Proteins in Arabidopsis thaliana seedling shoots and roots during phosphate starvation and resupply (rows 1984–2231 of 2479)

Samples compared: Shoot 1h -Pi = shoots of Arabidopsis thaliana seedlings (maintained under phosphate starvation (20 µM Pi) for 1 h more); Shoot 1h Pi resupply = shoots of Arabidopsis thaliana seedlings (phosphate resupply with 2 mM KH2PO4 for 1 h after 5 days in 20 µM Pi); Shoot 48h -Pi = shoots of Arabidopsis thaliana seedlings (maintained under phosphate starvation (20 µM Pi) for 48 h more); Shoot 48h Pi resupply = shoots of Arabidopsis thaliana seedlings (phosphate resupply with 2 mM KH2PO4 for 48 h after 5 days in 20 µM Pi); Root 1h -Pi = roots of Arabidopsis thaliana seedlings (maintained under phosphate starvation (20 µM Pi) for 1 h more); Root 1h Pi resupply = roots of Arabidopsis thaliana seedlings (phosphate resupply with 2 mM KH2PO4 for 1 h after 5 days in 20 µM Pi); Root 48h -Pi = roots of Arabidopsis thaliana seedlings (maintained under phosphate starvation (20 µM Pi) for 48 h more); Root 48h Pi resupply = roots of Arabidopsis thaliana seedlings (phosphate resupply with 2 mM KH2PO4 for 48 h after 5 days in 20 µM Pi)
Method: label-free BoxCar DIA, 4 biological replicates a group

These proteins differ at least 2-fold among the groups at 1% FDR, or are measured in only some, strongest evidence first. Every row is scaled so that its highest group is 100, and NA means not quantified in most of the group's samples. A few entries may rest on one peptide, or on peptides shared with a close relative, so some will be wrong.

Gene,Protein,Shoot 1h -Pi,Shoot 1h Pi resupply,Shoot 48h -Pi,Shoot 48h Pi resupply,Root 1h -Pi,Root 1h Pi resupply,Root 48h -Pi,Root 48h Pi resupply
OEP64,"Outer envelope protein 64, chloroplastic",60,67,75,100,38,39,42,48
AKR4C10,Aldo-keto reductase family 4 member C10,53,56,52,39,86,94,82,100
RD21A,Cysteine proteinase RD21A,59,48,54,46,97,100,95,85
RH8,DEAD-box ATP-dependent RNA helicase 8,36,41,55,33,85,100,83,80
At5g40300,CASP-like protein 4A1,31,37,49,20,100,76,72,51
ATE1,Arginyl-tRNA--protein transferase 1,27,49,36,46,100,78,81,88
CML27,Probable calcium-binding protein CML27,48,27,34,23,76,88,99,100
RPL10C,Large ribosomal subunit protein uL16x,34,26,24,66,68,100,79,73
CYOP,Probable cytosolic oligopeptidase A,54,54,61,47,94,96,78,100
CHI3,Probable chalcone--flavanone isomerase 3,84,100,71,33,37,40,48,38
At3g03980,"NADPH-dependent aldehyde reductase-like protein, chloroplastic",81,100,90,94,38,43,44,60
CGS1,"Cystathionine gamma-synthase 1, chloroplastic",83,100,83,85,52,49,49,59
At4g28706,PfkB-like carbohydrate kinase family protein,83,100,61,84,27,39,39,45
LDOX,Leucoanthocyanidin dioxygenase,100,99,89,24,54,NA,33,NA
PDF2.3,Defensin-like protein 1,43,41,64,29,82,100,70,46
MLP328,MLP-like protein 328,69,64,50,29,84,92,100,84
PA200,Proteasome activator subunit 4,48,54,50,61,80,85,86,100
AAE13,Malonate--CoA ligase,89,88,100,88,36,60,43,68
SR34,Serine/arginine-rich-splicing factor SR34,41,25,50,37,75,86,100,65
At1g14910,Putative clathrin assembly protein At1g14910,62,53,92,33,82,81,100,86
PUMP5,Mitochondrial uncoupling protein 5,77,90,100,52,39,51,45,36
RABA2B,Ras-related protein RABA2b,27,26,31,25,77,52,77,100
At2g36290,Alpha/beta-Hydrolases superfamily protein,61,47,40,54,93,89,84,100
SSL5,Protein STRICTOSIDINE SYNTHASE-LIKE 5,77,100,74,66,52,36,47,43
At4g11860,Uncharacterized protein AT4g11860,35,30,39,33,47,68,66,100
VSR7,Vacuolar-sorting receptor 7,51,49,62,38,100,91,84,97
At3g22850,(thale cress) hypothetical protein,65,67,98,39,84,73,100,97
RPL35,Large ribosomal subunit protein bL35c,21,37,26,100,NA,NA,NA,NA
VAMP713,Vesicle-associated membrane protein 713,91,88,88,100,35,38,45,40
ADF4,Actin-depolymerizing factor 4,65,96,70,100,21,57,NA,25
EXO70C2,Exocyst complex component EXO70C2,45,29,35,23,92,92,96,100
LYSA2,"Diaminopimelate decarboxylase 2, chloroplastic",87,100,99,83,46,42,48,52
SS4,"Probable starch synthase 4, chloroplastic/amyloplastic",88,93,79,100,43,34,41,47
CAMTA5,Calmodulin-binding transcription activator 5,49,32,35,24,100,93,85,96
EMB2731,ER membrane protein complex subunit 8/9 homolog,54,51,49,61,98,99,83,100
At4g10430,TMPIT-like protein,44,35,44,51,85,100,90,83
MDC12.19,Protein GET4,46,33,50,39,67,100,93,93
PER33,Peroxidase 33,89,59,100,40,28,31,55,61
ETFB,"Electron transfer flavoprotein subunit beta, mitochondrial",92,79,100,84,48,52,55,48
GGH2,Gamma-glutamyl hydrolase 2,100,94,96,74,62,58,49,52
At5g13720,Uncharacterized protein At5g13720,58,80,100,68,27,27,27,30
At3g57990,Uncharacterized protein,64,72,70,100,51,49,39,47
At5g06830,CDK5RAP3 protein homolog,91,49,40,26,80,68,100,72
SR34A,Serine/arginine-rich splicing factor SR34A,46,40,47,34,100,71,79,61
At1g21080,At1g21080/T22I11_9,73,69,77,100,41,38,62,44
RPS27A/RPS27B,Small ribosomal subunit protein eS27z,55,55,48,100,76,71,59,90
At1g64880,S5 DRBM domain-containing protein,34,42,32,45,82,100,77,93
SSU3,3-isopropylmalate dehydratase small subunit 3,68,53,61,35,80,85,100,86
4CL1,4-coumarate--CoA ligase 1,53,47,41,44,93,89,100,75
CBSCBS2,SNF1-related protein kinase regulatory subunit gamma-1-like,97,100,100,86,49,55,56,50
PME16,Probable pectinesterase/pectinesterase inhibitor 16,79,100,70,46,34,39,44,24
AT3G59820.1,,53,38,78,100,58,71,61,74
At2g23370,Cyclin delta-3,100,94,51,69,46,29,56,46
RTNLB1,Reticulon-like protein B1,49,47,62,46,93,100,96,90
AT2G04039.1,,81,80,100,78,45,24,NA,29
At1g74640,Alpha/beta-Hydrolases superfamily protein,65,64,85,100,34,33,31,37
VPS39,Vacuolar sorting protein 39,63,66,45,54,95,100,87,93
NIA1,Nitrate reductase [NADH] 1,41,66,38,100,50,58,35,33
RPS18A,Small ribosomal subunit protein uS13z/uS13y/uS13x,57,58,48,100,58,66,56,67
MPK8,Mitogen-activated protein kinase 8,45,56,72,40,85,84,100,70
AT4G29260.1,,62,53,63,42,100,100,75,88
IPMS2,"2-isopropylmalate synthase 2, chloroplastic",59,58,47,100,64,64,58,80
At2g43620,Endochitinase At2g43620,49,41,61,98,28,37,52,100
FLA8,Fasciclin-like arabinogalactan protein 8,87,100,97,64,58,60,56,36
FAD2,Delta(12)-fatty-acid desaturase,44,44,30,35,85,91,100,79
At2g35450,Uncharacterized protein At2g35450,100,94,69,87,37,29,26,39
At4g31340,Uncharacterized protein At4g31340,42,52,34,40,100,79,93,95
At5g11700,Uncharacterized protein At5g11700,41,28,53,29,100,83,88,96
RPL22B,Large ribosomal subunit protein eL22z,50,47,44,100,64,75,71,84
At5g19230,Uncharacterized GPI-anchored protein At5g19230,61,54,78,40,80,100,63,69
PYD3,Beta-ureidopropionase,47,55,51,42,100,86,74,78
RPL12A/RPL12B,Large ribosomal subunit protein uL11z,59,64,45,94,65,79,70,100
RPL21A,Large ribosomal subunit protein eL21z/eL21y,72,67,41,89,100,89,91,95
PCNA,Proliferating cellular nuclear antigen 1,55,57,51,48,100,92,79,74
SPP1,Probable sucrose-phosphatase 1,82,84,91,100,59,46,61,45
At1g22200,Endoplasmic reticulum vesicle transporter protein,NA,NA,NA,23,42,100,56,63
SDR,Tropinone reductase homolog At2g29360,29,98,94,100,NA,NA,19,NA
RPL10B,Large ribosomal subunit protein uL16y,NA,NA,NA,25,73,100,95,94
IGPS,"Indole-3-glycerol phosphate synthase, chloroplastic",85,87,100,91,61,50,56,57
SQS1,Squalene synthase 1,52,51,48,42,100,94,74,82
At2g42710,Uncharacterized protein At2g42710,41,35,42,40,100,95,91,93
GLYR1,Glyoxylate/succinic semialdehyde reductase 1,74,79,100,75,43,46,52,50
SYNC2,"Asparagine--tRNA ligase, cytoplasmic 2",42,48,40,25,100,65,78,60
PAH2,Phosphatidate phosphatase PAH2,72,69,100,50,48,46,51,46
TIF3F1,Eukaryotic translation initiation factor 3 subunit F,52,70,49,94,79,100,90,100
At1g09490,NAD-dependent epimerase/dehydratase domain-containing protein,73,65,100,66,33,51,48,49
SCL30A,Serine/arginine-rich SC35-like splicing factor SCL30A,29,27,NA,NA,91,75,100,61
CSN4,COP9 signalosome complex subunit 4,39,45,49,35,76,85,100,92
PRA1B6,PRA1 family protein B6,36,36,34,33,100,74,76,69
RAD23B,Ubiquitin receptor RAD23b,100,NA,NA,NA,24,27,24,32
At1g76010,Uncharacterized protein At1g76010,48,57,59,68,93,100,99,97
UGT72B1,UDP-glycosyltransferase 72B1,100,96,86,89,44,49,63,73
PIP1-1,Aquaporin PIP1-1,48,64,58,44,78,87,93,100
ALDH3H1,Aldehyde dehydrogenase family 3 member H1,57,67,52,49,100,96,90,93
ALA2,Phospholipid-transporting ATPase 2,78,84,100,34,49,55,60,44
At4g06744,Uncharacterized protein At4g06744,74,54,59,24,100,82,93,60
At1g45150,"Alpha-1,6-mannosyl-glycoprotein 2-beta-N-acetylglucosaminyltransferase",81,100,83,81,48,32,37,40
OM64,"Outer envelope protein 64, mitochondrial",50,43,26,69,100,77,59,97
PRXIID/PRXIIC,Peroxiredoxin-2D,63,56,62,35,85,68,76,100
At4g36680,Small ribosomal subunit protein mL103 (rPPR7),54,43,57,61,91,98,91,100
At4g01870,TolB protein-like protein,80,84,100,71,48,52,58,39
TSC10B,3-dehydrosphinganine reductase TSC10B,96,NA,87,30,60,82,100,87
CALS2,Callose synthase 2,69,72,41,61,96,99,100,98
P4H7,Probable prolyl 4-hydroxylase 7,71,60,58,100,34,40,37,47
At3g17020,AT3g17020/K14A17_14,69,57,63,48,100,91,92,100
ICP55,"Intermediate cleaving peptidase 55, mitochondrial",48,100,72,76,29,41,27,42
RPP3B,Large ribosomal subunit protein P3y,44,43,50,82,79,92,68,100
AT1G50120.1,,NA,55,100,82,82,46,49,26
PER32,Peroxidase 32,82,61,56,43,95,89,67,100
RPL4D,Large ribosomal subunit protein uL4y,54,54,48,88,82,89,76,100
At5g14120,(thale cress) hypothetical protein,61,50,54,100,34,49,38,80
SAL1,"3'(2'),5'-bisphosphate nucleotidase 1",78,100,94,89,43,58,70,68
At3g50400,GDSL esterase/lipase At3g50400,NA,NA,NA,NA,100,39,84,97
ITPK1,Inositol-tetrakisphosphate 1-kinase 1,53,44,47,39,74,76,89,100
RGGB,RGG repeats nuclear RNA binding protein B,65,46,60,100,35,38,56,47
HDT3,Histone deacetylase HDT3,50,53,46,65,89,96,85,100
At3g04780,PITH domain-containing protein At3g04780,28,48,26,47,69,84,76,100
RAD23A,Probable ubiquitin receptor RAD23a,58,100,24,30,68,44,77,48
AT5G40490.1,,55,80,61,100,45,44,78,67
EMB2360,"Glutathione reductase, chloroplastic",78,100,83,71,56,49,55,46
THO5B,THO complex subunit 5B,52,48,52,49,95,100,94,91
MPK6,Mitogen-activated protein kinase 6,54,48,81,47,95,100,94,91
At2g16460,Uncharacterized protein,39,25,37,34,67,84,91,100
ABC1,"Protein ABC transporter 1, mitochondrial",52,28,78,54,74,73,100,83
At3g59650,Large ribosomal subunit protein mL43,49,62,43,70,100,83,77,98
VTE6,"Protein VTE6, chloroplastic",86,100,90,82,42,25,29,37
AGD9,Probable ADP-ribosylation factor GTPase-activating protein AGD9,50,49,38,53,100,79,75,87
At4g01410,At4g01410,90,100,87,75,62,62,43,50
WDR12,Ribosome biogenesis protein WDR12 homolog,37,38,39,100,78,87,67,74
RPL10AB,Large ribosomal subunit protein uL1y,51,41,34,55,71,78,66,100
AT3G12670.1,,90,96,100,99,38,54,43,58
TRX4,Thioredoxin H4,68,100,58,72,37,46,34,44
NUCL1,Nucleolin 1,45,45,52,100,69,65,67,58
HSP70-14,Heat shock 70 kDa protein 14,46,58,59,50,80,88,100,95
EDR2,Protein ENHANCED DISEASE RESISTANCE 2,74,88,100,89,24,45,64,63
NUP160,Nuclear pore complex protein NUP160,51,46,45,46,91,100,91,88
RPS20B,Small ribosomal subunit protein uS10y,52,48,51,78,94,78,82,100
At1g78490,CYP708A3,100,90,79,47,25,37,NA,52
ROSY1,MD-2-related lipid-recognition protein ROSY1,NA,NA,NA,NA,66,36,100,46
LCMT1,Leucine carboxyl methyltransferase 1 homolog,69,38,49,30,84,82,100,93
MO1,Monooxygenase 1,62,78,49,100,39,31,31,NA
RPS19B,Small ribosomal subunit protein eS19y,58,56,48,100,85,84,72,86
FUT4,Probable fucosyltransferase 4,50,38,49,64,94,90,100,97
GFT1,GDP-fucose transporter 1,40,40,43,25,83,91,71,100
GRF4,14-3-3-like protein GF14 phi,59,56,49,49,97,91,92,100
RPL24B,Large ribosomal subunit protein eL24y,52,39,39,100,84,79,70,72
SRK2A,Serine/threonine-protein kinase SRK2A,85,99,100,85,34,42,39,53
At2g29290,Tropinone reductase homolog At2g29290,39,100,99,82,19,NA,NA,NA
CYP71B29,Cytochrome P450 71B29,89,89,76,100,39,47,53,63
AT1G19140.1,,52,29,55,30,67,60,69,100
FAO4B,Long-chain-alcohol oxidase FAO4B,58,45,52,31,88,100,86,92
At5g41940,Rab-GAP TBC domain-containing protein,61,42,36,35,74,95,100,89
ATTI3,Defensin-like protein 194,100,69,83,82,45,30,39,70
CSI3,Protein CELLULOSE SYNTHASE INTERACTIVE 3,100,74,84,85,32,36,33,26
AT5G54870.1,,61,50,54,38,100,71,65,70
At5g19580,Uncharacterized protein,86,72,100,53,NA,NA,NA,NA
GSTF9,Glutathione S-transferase F9,74,63,76,40,99,84,100,88
DAPF,"Diaminopimelate epimerase, chloroplastic",99,79,100,92,47,48,57,54
At2g40600,Appr-1-p processing enzyme family protein,30,33,59,30,98,87,80,100
At2g19160,"Core-2/I-branching beta-1,6-N-acetylglucosaminyltransferase family protein",43,33,38,51,61,66,100,74
IPUT1,Inositol phosphorylceramide glucuronosyltransferase 1,38,61,51,56,84,90,80,100
SDH6,"Succinate dehydrogenase subunit 6, mitochondrial",52,37,51,47,89,74,64,100
PCK1,Phosphoenolpyruvate carboxykinase (ATP) 1,47,46,53,67,93,75,72,100
NOP5-2,Probable nucleolar protein 5-2,45,51,50,100,92,79,71,75
At2g25530,AFG1-like ATPase family protein,57,56,61,41,75,84,100,86
ASA1,"Anthranilate synthase alpha subunit 1, chloroplastic",80,73,84,100,61,53,57,46
PILS6,Protein PIN-LIKES 6,36,26,33,31,75,100,55,49
At4g28360,Large ribosomal subunit protein uL22c,53,51,42,61,100,100,78,83
BRN1,RNA-binding protein BRN1,90,100,94,82,35,41,67,71
MBD11,Methyl-CpG-binding domain-containing protein 11,90,88,100,73,45,51,64,57
At1g02475,Polyketide cyclase/dehydrase and lipid transport superfamily protein,86,100,65,65,43,40,39,26
At2g04940,Phospholipid scramblase,62,68,100,54,50,42,41,36
PER42,Peroxidase 42,100,86,77,91,43,57,40,54
4CL2,4-coumarate--CoA ligase 2,39,34,29,41,97,78,100,59
GRF3,14-3-3-like protein GF14 psi,49,50,52,46,85,100,79,96
PER38,Peroxidase 38,48,32,35,37,82,91,100,98
At5g19100,Eukaryotic aspartyl protease family protein,65,42,44,42,100,83,66,69
At4g30490,AFG1-like ATPase family protein,70,50,100,62,42,35,44,31
AGM1,Arabinogalactan O-methyltransferase 1,30,44,26,100,51,34,25,42
CRT2,Calreticulin-2,57,55,72,50,94,100,83,86
FAHD1,"Oxaloacetate tautomerase FAHD1, mitochondrial",100,75,65,48,32,33,35,34
BGAL3,Beta-galactosidase 3,88,100,76,79,26,42,33,44
ADNT1,Mitochondrial adenine nucleotide transporter ADNT1,54,53,46,100,78,63,72,86
PAPS4,Nuclear poly(A) polymerase 4,NA,NA,31,NA,75,40,51,100
XEG113,Arabinosyltransferase XEG113,45,36,61,56,99,91,99,100
FUT12,Putative fucosyltransferase-like protein,45,49,36,66,89,76,93,100
ALY2,THO complex subunit 4B,57,48,32,90,88,77,75,100
ANN4,Annexin D4,61,56,47,57,100,80,68,89
At2g44050,"6,7-dimethyl-8-ribityllumazine synthase, chloroplastic",86,80,100,72,45,37,47,45
MMS19,MMS19 nucleotide excision repair protein homolog,29,43,47,39,92,100,72,92
LSM2,Sm-like protein LSM2,48,58,47,40,71,77,78,100
UGT75B1,UDP-glycosyltransferase 75B1,27,85,100,61,41,NA,NA,NA
At4g18440,Adenylosuccinate lyase,86,68,100,88,46,56,55,46
At1g30700,Berberine bridge enzyme-like 8,54,32,45,51,59,71,93,100
STN7,"Serine/threonine-protein kinase STN7, chloroplastic",49,100,81,61,NA,18,18,NA
YSL6,Probable metal-nicotianamine transporter YSL6,41,82,73,29,73,79,100,85
NOC2,Nucleolar complex-associated protein 2,27,29,27,100,45,51,57,42
STT3A,Dolichyl-diphosphooligosaccharide--protein glycosyltransferase subunit STT3A,52,49,47,60,100,97,92,87
RBG7,Glycine-rich RNA-binding protein 7,52,66,47,100,44,37,51,50
YLMG1-1,"YlmG homolog protein 1-1, chloroplastic",NA,100,35,50,NA,NA,NA,NA
GDPD2,Glycerophosphodiester phosphodiesterase GDPD2,100,69,93,35,49,38,71,68
At3g14220,GDSL esterase/lipase At3g14220,100,82,95,89,56,52,46,57
At1g78850,EP1-like glycoprotein 3,100,95,90,74,56,49,52,55
ORP3C,Oxysterol-binding protein-related protein 3C,77,80,100,85,55,45,44,44
MPC4,Mitochondrial pyruvate carrier 4,76,60,61,46,85,96,92,100
SPT16,FACT complex subunit SPT16,59,53,58,40,87,100,95,79
PMRT15,Protein arginine N-methyltransferase 1.5,74,74,31,94,71,90,81,100
At3g06040,Ribosomal protein L12/ ATP-dependent Clp protease adaptor protein ClpS family protein,35,48,46,62,72,63,76,100
SPI,Protein SPIRRIG,55,38,54,31,100,97,87,66
At4g24380,Dihydrofolate reductase,77,100,76,68,47,30,56,60
At4g20450,Probable LRR receptor-like serine/threonine-protein kinase At4g20450,NA,NA,NA,NA,100,89,29,65
DAPB1,"4-hydroxy-tetrahydrodipicolinate reductase 1, chloroplastic",99,88,100,84,46,48,38,47
AT5G08580.1,,60,46,42,38,100,86,96,76
At5g64400,(thale cress) hypothetical protein,67,61,54,100,38,30,31,65
PAP26,Bifunctional purple acid phosphatase 26,63,68,71,47,100,77,87,81
At5g19050,Uncharacterized protein,60,47,28,75,80,91,93,100
CuAOgamma2,Amine oxidase [copper-containing] gamma 2,51,41,56,46,88,93,95,100
CYP73A5,Trans-cinnamate 4-monooxygenase,63,59,50,72,93,100,88,87
CAT4,"Cationic amino acid transporter 4, vacuolar",94,100,87,100,49,64,62,43
At5g45510,Probable disease resistance protein At5g45510,53,59,49,59,91,83,83,100
GRF6,14-3-3-like protein G-BOX factor 14 lambda,45,54,57,49,85,96,83,100
ML3,MD-2-related lipid-recognition protein 3,100,88,73,49,68,45,54,55
AT5G58630.1,,85,100,33,81,48,55,41,46
At3g57790,Pectin lyase-like superfamily protein,42,57,43,34,100,69,72,80
At1g75280,Isoflavone reductase homolog P3,73,85,80,100,49,42,56,70
RIN4,RPM1-interacting protein 4,100,63,65,58,40,33,47,43
PDX11,Pyridoxal 5'-phosphate synthase subunit PDX1.1,77,100,86,88,48,46,48,49
PAA1,Proteasome subunit alpha type-6-A,56,50,62,49,78,100,92,81
PIN1,Peptidyl-prolyl cis-trans isomerase Pin1,70,74,100,79,38,33,57,56
AHP3,Histidine-containing phosphotransfer protein 3,49,36,48,47,65,66,61,100
At5g59540,1-aminocyclopropane-1-carboxylate oxidase homolog 12,100,62,76,57,29,30,49,46
APUM24,Pumilio homolog 24,NA,66,38,95,75,100,83,86
SEC23E,Protein transport protein SEC23 E,59,50,57,38,90,81,100,83
AVT6C,Amino acid transporter AVT6C,78,81,95,100,48,38,39,42
PGL1,Probable 6-phosphogluconolactonase 1,35,37,33,100,51,53,68,96
At3g07670,Rubisco methyltransferase family protein,100,78,35,64,NA,NA,NA,NA
AT5G08050.1,,100,76,79,68,NA,NA,NA,NA
SYP132,Syntaxin-132,59,53,51,44,92,91,100,87
EMB514,Protein EMBRYO DEFECTIVE 514,NA,NA,NA,32,62,72,87,100
PIP1-5,Probable aquaporin PIP1-5,52,62,52,42,77,100,75,87
At2g25280,Protein MEMO1,60,76,72,42,100,96,78,78
AT2G04280.1,At2g04280,53,43,69,39,90,98,100,84
IMPA6,Importin subunit alpha-6,61,55,45,40,88,100,77,99
At3g56820,AT3g56820/T8M16_150,40,29,45,28,79,100,100,85
ndhI,"NAD(P)H-quinone oxidoreductase subunit I, chloroplastic",100,73,39,32,NA,NA,NA,NA
At5g36290,GDT1-like protein 3,46,41,46,37,81,78,100,88
At5g55070,"Dihydrolipoyllysine-residue succinyltransferase component of 2-oxoglutarate dehydrogenase complex 1, mitochondrial",73,100,72,83,41,33,41,41
SPS3,"Solanesyl diphosphate synthase 3, chloroplastic/mitochondrial",50,28,50,50,85,81,93,100